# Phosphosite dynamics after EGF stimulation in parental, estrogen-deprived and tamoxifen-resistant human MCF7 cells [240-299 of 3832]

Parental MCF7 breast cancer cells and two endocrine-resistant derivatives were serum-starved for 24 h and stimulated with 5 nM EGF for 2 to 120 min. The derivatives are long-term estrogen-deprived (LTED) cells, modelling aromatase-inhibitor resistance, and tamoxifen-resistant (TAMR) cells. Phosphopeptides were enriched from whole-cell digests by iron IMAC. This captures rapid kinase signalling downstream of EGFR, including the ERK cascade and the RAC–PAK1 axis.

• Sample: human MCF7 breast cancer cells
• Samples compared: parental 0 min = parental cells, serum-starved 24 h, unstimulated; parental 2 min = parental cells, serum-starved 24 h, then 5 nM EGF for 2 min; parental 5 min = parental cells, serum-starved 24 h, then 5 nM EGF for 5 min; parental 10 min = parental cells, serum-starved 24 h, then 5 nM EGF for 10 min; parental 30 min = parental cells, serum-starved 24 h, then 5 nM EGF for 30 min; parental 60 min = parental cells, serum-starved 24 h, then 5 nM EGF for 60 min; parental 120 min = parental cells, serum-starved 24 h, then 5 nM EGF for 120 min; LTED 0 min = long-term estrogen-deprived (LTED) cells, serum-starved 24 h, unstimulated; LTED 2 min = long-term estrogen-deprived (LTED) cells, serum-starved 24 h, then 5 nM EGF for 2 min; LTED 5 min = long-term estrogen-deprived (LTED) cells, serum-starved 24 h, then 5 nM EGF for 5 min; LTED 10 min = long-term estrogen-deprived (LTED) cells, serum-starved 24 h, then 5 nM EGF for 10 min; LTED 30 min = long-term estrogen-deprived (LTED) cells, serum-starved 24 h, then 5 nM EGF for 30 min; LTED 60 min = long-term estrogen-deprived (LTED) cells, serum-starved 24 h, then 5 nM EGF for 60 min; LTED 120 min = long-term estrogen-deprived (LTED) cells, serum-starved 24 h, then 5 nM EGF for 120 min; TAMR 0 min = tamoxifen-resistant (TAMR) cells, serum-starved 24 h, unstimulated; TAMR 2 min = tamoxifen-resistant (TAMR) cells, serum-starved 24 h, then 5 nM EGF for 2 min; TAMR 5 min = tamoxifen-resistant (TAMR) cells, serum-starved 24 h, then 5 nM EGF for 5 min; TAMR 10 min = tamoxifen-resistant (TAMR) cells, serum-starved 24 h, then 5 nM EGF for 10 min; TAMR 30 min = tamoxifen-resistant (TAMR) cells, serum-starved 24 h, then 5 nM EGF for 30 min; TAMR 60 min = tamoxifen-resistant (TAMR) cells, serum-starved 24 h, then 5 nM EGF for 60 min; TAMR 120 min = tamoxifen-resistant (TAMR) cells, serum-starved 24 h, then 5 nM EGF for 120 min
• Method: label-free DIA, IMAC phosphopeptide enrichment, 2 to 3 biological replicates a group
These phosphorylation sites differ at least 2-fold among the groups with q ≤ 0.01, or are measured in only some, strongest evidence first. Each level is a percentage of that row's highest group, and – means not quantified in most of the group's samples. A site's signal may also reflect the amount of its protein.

| symbol | site | protein id | protein name | parental 0 min | parental 2 min | parental 5 min | parental 10 min | parental 30 min | parental 60 min | parental 120 min | LTED 0 min | LTED 2 min | LTED 5 min | LTED 10 min | LTED 30 min | LTED 60 min | LTED 120 min | TAMR 0 min | TAMR 2 min | TAMR 5 min | TAMR 10 min | TAMR 30 min | TAMR 60 min | TAMR 120 min |
| --- | --- | --- | --- | --- | --- | --- | --- | --- | --- | --- | --- | --- | --- | --- | --- | --- | --- | --- | --- | --- | --- | --- | --- | --- |
| C1orf226 | S223 | A1L170 | Uncharacterized protein C1orf226 | 88 | 100 | 93 | 85 | 83 | 86 | 82 | 10 | 6 | 5 | 6 | 9 | 11 | 11 | – | – | – | – | – | – | – |
| JPH1 | T461 and/or S465 | Q9HDC5 | Junctophilin-1 | 10 | 10 | 9 | 9 | 10 | 9 | 11 | 99 | 84 | 99 | 82 | 100 | 72 | 88 | 40 | 32 | 25 | 29 | 28 | 31 | 28 |
| PGR | S162 | P06401 | Progesterone receptor | 87 | 90 | 81 | 88 | 90 | 97 | 100 | – | – | – | – | 1 | – | – | – | – | – | – | – | – | – |
| UCK1 | S253 | Q9HA47 | Uridine-cytidine kinase 1 | <1 | 9 | 2 | 25 | 18 | <1 | 10 | 9 | 4 | 10 | 6 | 32 | 28 | 17 | 67 | 94 | 85 | 100 | 93 | 75 | 54 |
| RAPH1 | S571 | Q70E73 | Ras-associated and pleckstrin homology domains-containing protein 1 | – | 3 | 2 | – | – | – | 2 | 11 | 89 | 100 | 27 | 25 | 18 | 11 | 4 | 14 | 16 | 6 | 5 | 4 | 5 |
| AHNAK | S4812 | Q09666 | Neuroblast differentiation-associated protein AHNAK | 60 | 38 | 41 | 42 | 33 | 46 | 51 | 85 | 100 | 80 | 71 | 89 | 81 | 93 | 14 | 10 | 10 | 10 | 11 | 11 | 9 |
| KIF12 | S174 | Q96FN5 | Kinesin-like protein KIF12 | 86 | 74 | 76 | 62 | 72 | 89 | 100 | 6 | 7 | 6 | 4 | 6 | – | – | 6 | 8 | 12 | 9 | 12 | 11 | 12 |
| RPS6KA3 | S369 | P51812 | Ribosomal protein S6 kinase alpha-3 | 72 | 80 | 37 | 58 | 98 | 83 | 100 | 8 | 5 | 3 | 2 | 8 | 10 | 6 | 6 | 4 | 3 | 4 | 4 | 22 | 20 |
| SF3A1 | S451 | Q15459 | Splicing factor 3A subunit 1 | 20 | 36 | 32 | 28 | 32 | 29 | 19 | – | 10 | 17 | 13 | – | 4 | – | 74 | 90 | 83 | 78 | 100 | 84 | 63 |
| AHNAK | T4100 | Q09666 | Neuroblast differentiation-associated protein AHNAK | 12 | 25 | 85 | 100 | 17 | 13 | 11 | 12 | 34 | 55 | 79 | 35 | 30 | 11 | 6 | 3 | 11 | 17 | – | – | 2 |
| FAM83H | S870 | Q6ZRV2 | Protein FAM83H | 94 | 69 | 95 | 94 | 100 | 99 | 98 | 88 | 83 | 87 | 87 | 94 | 84 | 93 | 19 | 18 | 21 | 21 | 20 | 16 | 16 |
| PHACTR2 | S560 | O75167 | Phosphatase and actin regulator 2 | 15 | 16 | 16 | 12 | 16 | 14 | 14 | 22 | 32 | 27 | 16 | 17 | 21 | 17 | 62 | 94 | 100 | 51 | 46 | 55 | 54 |
| RTKN | S30 | Q9BST9 | Rhotekin | 10 | 18 | 23 | 15 | 11 | 14 | 11 | 21 | 28 | 30 | 23 | 21 | 26 | 18 | 52 | 77 | 100 | 68 | 58 | 52 | 47 |
| PREX1 | S1200 | Q8TCU6 | Phosphatidylinositol 3,4,5-trisphosphate-dependent Rac exchanger 1 protein | 30 | 37 | 32 | 33 | 37 | 34 | 36 | 98 | 94 | 89 | 80 | 90 | 88 | 100 | 23 | 14 | 9 | 15 | 18 | 18 | 25 |
| QSER1 | S615 | Q2KHR3 | Glutamine and serine-rich protein 1 | – | 6 | 13 | 30 | 6 | 5 | 5 | – | – | 4 | 4 | 2 | 3 | – | 37 | 100 | 100 | 86 | 42 | 36 | 24 |
| MAPK1 | Y187 | P28482 | Mitogen-activated protein kinase 1 | 6 | 80 | 100 | 28 | 14 | 13 | 10 | 11 | 50 | 44 | 42 | 34 | 26 | 16 | 13 | 68 | 72 | 62 | 46 | 36 | 26 |
| TBC1D5 | S522 | Q92609 | TBC1 domain family member 5 | – | – | – | – | – | 3 | – | 10 | 8 | 9 | 9 | 8 | 10 | 6 | 67 | 81 | 86 | 100 | 79 | 71 | 51 |
| PTPN21 | S637 | Q16825 | Tyrosine-protein phosphatase non-receptor type 21 | 97 | 88 | 79 | 88 | 100 | 98 | 92 | – | – | 13 | 11 | 10 | – | – | 11 | 11 | 7 | – | – | 8 | – |
| MAST4 | S1523 | O15021 | Microtubule-associated serine/threonine-protein kinase 4 | 83 | 71 | 94 | 82 | 87 | 100 | 83 | 32 | 31 | 31 | 31 | 33 | 30 | 35 | 14 | 12 | 10 | 8 | 10 | 9 | 9 |
| YTHDC2 | S1202 | Q9H6S0 | 3'-5' RNA helicase YTHDC2 | 11 | 3 | 37 | 45 | 28 | 14 | 13 | 2 | 2 | 26 | 40 | 29 | 20 | 2 | 3 | 36 | 75 | 100 | 69 | 42 | 23 |
| POLR2M | S72 | P0CAP2 | DNA-directed RNA polymerase II subunit GRINL1A | 5 | 6 | 9 | 5 | 5 | 8 | 7 | 38 | 35 | 90 | 79 | 100 | 62 | 45 | 18 | 54 | 54 | 39 | 34 | 26 | 20 |
| TPD52L2 | S161 | O43399 | Tumor protein D54 | 4 | 6 | 7 | 5 | 4 | 4 | 4 | 8 | 13 | 19 | 13 | 11 | 13 | 8 | 25 | 100 | 98 | 20 | 19 | 24 | 14 |
| FAM83H | S925 | Q6ZRV2 | Protein FAM83H | 76 | 78 | 40 | 90 | 100 | 64 | 69 | 37 | 59 | 54 | 44 | 34 | 55 | 61 | 6 | 4 | 6 | 5 | 7 | 10 | 12 |
| ARHGEF2 | S645 | Q92974 | Rho guanine nucleotide exchange factor 2 | 6 | 5 | 10 | 8 | 7 | 6 | – | 2 | – | – | – | – | 3 | – | 81 | 40 | 32 | 77 | 64 | 100 | 80 |
| RPA2 | S238 | P15927 | Replication protein A 32 kDa subunit | – | 6 | – | – | 7 | – | – | 85 | 76 | 75 | 86 | 87 | 88 | 100 | 12 | 15 | 11 | – | 16 | 19 | 18 |
| HSPB1 | S82 | P04792 | Heat shock protein beta-1 | 15 | 16 | 17 | 20 | 23 | 9 | 9 | 5 | 5 | 5 | 9 | 8 | 7 | 5 | 50 | 96 | 100 | 74 | 62 | 50 | 45 |
| ABCC5 | S558 | O15440 | ATP-binding cassette sub-family C member 5 | – | 16 | 13 | 16 | 17 | 18 | 16 | 39 | 41 | 37 | 37 | 36 | 40 | 39 | 100 | 100 | 79 | 85 | 81 | 97 | 94 |
| MTCL2 | S1436 | O94964 | Microtubule cross-linking factor 2 | 75 | 70 | 57 | 56 | 76 | 89 | 100 | 42 | 25 | 37 | 22 | 18 | 22 | 23 | – | 12 | 2 | – | – | – | 11 |
| GLCCI1 | S258 | Q86VQ1 | Glucocorticoid-induced transcript 1 protein | 24 | 27 | 22 | 22 | 21 | 24 | 25 | 100 | 95 | 96 | 93 | 90 | 86 | 90 | 11 | 10 | 5 | 4 | 4 | 5 | 4 |
| CCDC14 | S798 | Q49A88 | Coiled-coil domain-containing protein 14 | 79 | 74 | 66 | 73 | 68 | 84 | 84 | 100 | 89 | 88 | 90 | 96 | 86 | 93 | 7 | – | – | – | – | – | 9 |
| FEZ1 | S316 | Q99689 | Fasciculation and elongation protein zeta-1 | 11 | 15 | 25 | 15 | 12 | 11 | 11 | 70 | 76 | 100 | 87 | 76 | 75 | 75 | 10 | 18 | 39 | 14 | 17 | 14 | 18 |
| SOWAHC | S513 | Q53LP3 | Ankyrin repeat domain-containing protein SOWAHC | – | – | – | – | – | – | – | 16 | 37 | 69 | 100 | 59 | 38 | 23 | – | – | 4 | 6 | – | 3 | – |
| ESCO2 | S75 | Q56NI9 | N-acetyltransferase ESCO2 | 47 | 48 | 35 | 49 | 43 | 55 | 68 | 90 | 90 | 85 | 89 | 82 | 93 | 100 | 18 | 23 | 16 | 11 | – | 14 | 17 |
| PLEKHA6 | S777 | Q9Y2H5 | Pleckstrin homology domain-containing family A member 6 | 84 | 100 | 88 | 93 | 96 | 97 | 78 | 46 | 41 | 41 | 39 | 39 | 39 | 38 | 17 | 7 | 22 | 15 | 16 | 13 | 16 |
| VAPA | S65 | Q9P0L0 | Vesicle-associated membrane protein-associated protein A | 15 | 15 | 14 | 15 | 17 | 17 | 13 | 78 | 78 | 81 | 70 | 68 | 97 | 78 | 93 | 78 | 83 | 86 | 91 | 100 | 97 |
| GATA3 | S115 | P23771 | Trans-acting T-cell-specific transcription factor GATA-3 | 6 | 7 | 37 | 38 | 7 | 7 | 5 | 9 | 14 | 35 | 100 | 29 | 13 | 12 | 3 | 16 | 43 | 28 | 10 | 4 | 3 |
| UBR7 | S190 | Q8N806 | Putative E3 ubiquitin-protein ligase UBR7 | 15 | 16 | 16 | 18 | 20 | 18 | 15 | 100 | 91 | 79 | 64 | 85 | 85 | 89 | 52 | 52 | 53 | 62 | 65 | 62 | 61 |
| N4BP3 | S176 | O15049 | NEDD4-binding protein 3 | 99 | 100 | 83 | 66 | 58 | 80 | 67 | 14 | 9 | 12 | 7 | 10 | 14 | 13 | 8 | 11 | 7 | 7 | 3 | – | – |
| STIM1 | S257 | Q13586 | Stromal interaction molecule 1 | – | – | 2 | <1 | – | <1 | – | – | – | – | 5 | – | – | – | 83 | 45 | 58 | 26 | 22 | 100 | 22 |
| CARMIL1 | S1101 | Q5VZK9 | F-actin-uncapping protein LRRC16A | 10 | 10 | 21 | 37 | 33 | 24 | 16 | 23 | 23 | 40 | 100 | 97 | 86 | 50 | 11 | 18 | 38 | 28 | 39 | 28 | 14 |
| KIF13B | S1644 | Q9NQT8 | Kinesin-like protein KIF13B | 24 | 26 | 22 | 29 | 33 | 33 | 35 | 86 | 74 | 65 | 53 | 67 | 70 | 100 | 24 | 9 | 3 | 16 | 21 | 31 | 36 |
| N4BP3 | S211 | O15049 | NEDD4-binding protein 3 | 78 | 68 | 45 | 71 | 66 | 100 | 73 | 9 | 13 | 12 | 18 | 16 | 13 | 16 | 5 | 6 | 9 | – | 8 | 10 | 11 |
| EEIG2 | S228 | Q5T8I3 | EEIG family member 2 | 49 | 37 | 47 | 79 | 58 | 44 | 68 | 36 | 50 | 67 | 57 | 100 | 56 | 58 | 5 | 9 | 9 | 7 | 7 | 5 | 6 |
| RAPGEF5 | S225 | Q92565 | Rap guanine nucleotide exchange factor 5 | 19 | 17 | 18 | 18 | 18 | 22 | 19 | 92 | 100 | 85 | 74 | 90 | 99 | 87 | – | – | 8 | – | – | – | – |
| IRS1 | S1078 | P35568 | Insulin receptor substrate 1 | 90 | 99 | 91 | 94 | 100 | 96 | 82 | 13 | 8 | 10 | 10 | 12 | 11 | 14 | 19 | 8 | 8 | 14 | 13 | 14 | 13 |
| FUNDC2 | S151 | Q9BWH2 | FUN14 domain-containing protein 2 | 3 | 6 | 4 | 4 | 5 | 5 | 4 | 4 | 5 | 6 | 4 | 5 | 4 | 3 | 8 | 59 | 100 | 20 | 21 | 17 | 12 |
| FLNA | S2327 | P21333 | Filamin-A | 11 | 11 | 9 | 11 | 11 | 11 | 9 | 77 | 72 | 79 | 60 | 78 | 70 | 73 | 100 | 70 | 75 | 85 | 92 | 90 | 89 |
| C1orf226 | S222 | A1L170 | Uncharacterized protein C1orf226 | 98 | 100 | 83 | 84 | 73 | 86 | 89 | – | 9 | 12 | – | 12 | – | 11 | – | 1 | – | – | – | – | – |
| NELFE | S51 | P18615 | Negative elongation factor E | 5 | 5 | 10 | 19 | 6 | 4 | 4 | 3 | 1 | 6 | 10 | 5 | 4 | 3 | 37 | 82 | 97 | 100 | 71 | 40 | 27 |
| PAK2 | S197 | Q13177 | Serine/threonine-protein kinase PAK 2 | 1 | 4 | 5 | 2 | 2 | 3 | 2 | 26 | 82 | 100 | 30 | 51 | 44 | 30 | 12 | 68 | 76 | 27 | 20 | 16 | 16 |
| GAPDH | S83 | P04406 | Glyceraldehyde-3-phosphate dehydrogenase | 21 | 23 | 21 | 21 | 23 | 19 | 20 | 16 | 15 | 16 | 18 | 10 | 17 | 16 | 100 | 69 | 71 | 75 | 72 | 94 | 81 |
| BAG3 | S173 | O95817 | BAG family molecular chaperone regulator 3 | 100 | 91 | 80 | 69 | 67 | 75 | 86 | 28 | 28 | 25 | 23 | 21 | 21 | 20 | 10 | 4 | 9 | 8 | 8 | 7 | 4 |
| EPS8L1 | T187 | Q8TE68 | Epidermal growth factor receptor kinase substrate 8-like protein 1 | 77 | 100 | 90 | 70 | 78 | 76 | 74 | 17 | 25 | 21 | 16 | 16 | 13 | 14 | 16 | 7 | 8 | 10 | 8 | 10 | 10 |
| TNKS1BP1 | S429 | Q9C0C2 | 182 kDa tankyrase-1-binding protein | 86 | 60 | 52 | 46 | 65 | 80 | 77 | 20 | 19 | 15 | 14 | 14 | 17 | 22 | 100 | 65 | 48 | 72 | 73 | 77 | 89 |
| ARFIP1 | S132 | P53367 | Arfaptin-1 | 10 | 12 | 10 | 6 | 4 | 5 | 7 | 6 | 7 | 7 | 4 | 4 | 4 | 3 | 26 | 90 | 100 | 19 | 16 | 12 | 13 |
| GTF2I | S103 | P78347 | General transcription factor II-I | 4 | 5 | 7 | 21 | 8 | 4 | 4 | 8 | 9 | 23 | 42 | 21 | 11 | 8 | 9 | 33 | 98 | 100 | 82 | 25 | 10 |
| SEMA4B | S818 | Q9NPR2 | Semaphorin-4B | 67 | 100 | 72 | 63 | 80 | 71 | 69 | 22 | 28 | 22 | 26 | 29 | 28 | 28 | 14 | – | – | 10 | 13 | 9 | 12 |
| SLC24A3 | S308 | Q9HC58 | Sodium/potassium/calcium exchanger 3 | 11 | 10 | 10 | 10 | 9 | 10 | 11 | 75 | 100 | 80 | 62 | 72 | 67 | 82 | 8 | 7 | 10 | 7 | 5 | 6 | 7 |
| IRS1 | S1101 | P35568 | Insulin receptor substrate 1 | 75 | 83 | 100 | 78 | 82 | 87 | 82 | 5 | 5 | 6 | 7 | 6 | 7 | 19 | 28 | 34 | 18 | 29 | 28 | 32 | 25 |
| PDLIM2 | S129 | Q96JY6 | PDZ and LIM domain protein 2 | 96 | 91 | 86 | 90 | 84 | 100 | 99 | 23 | 18 | 19 | 18 | 21 | 23 | 25 | – | 8 | – | – | – | – | – |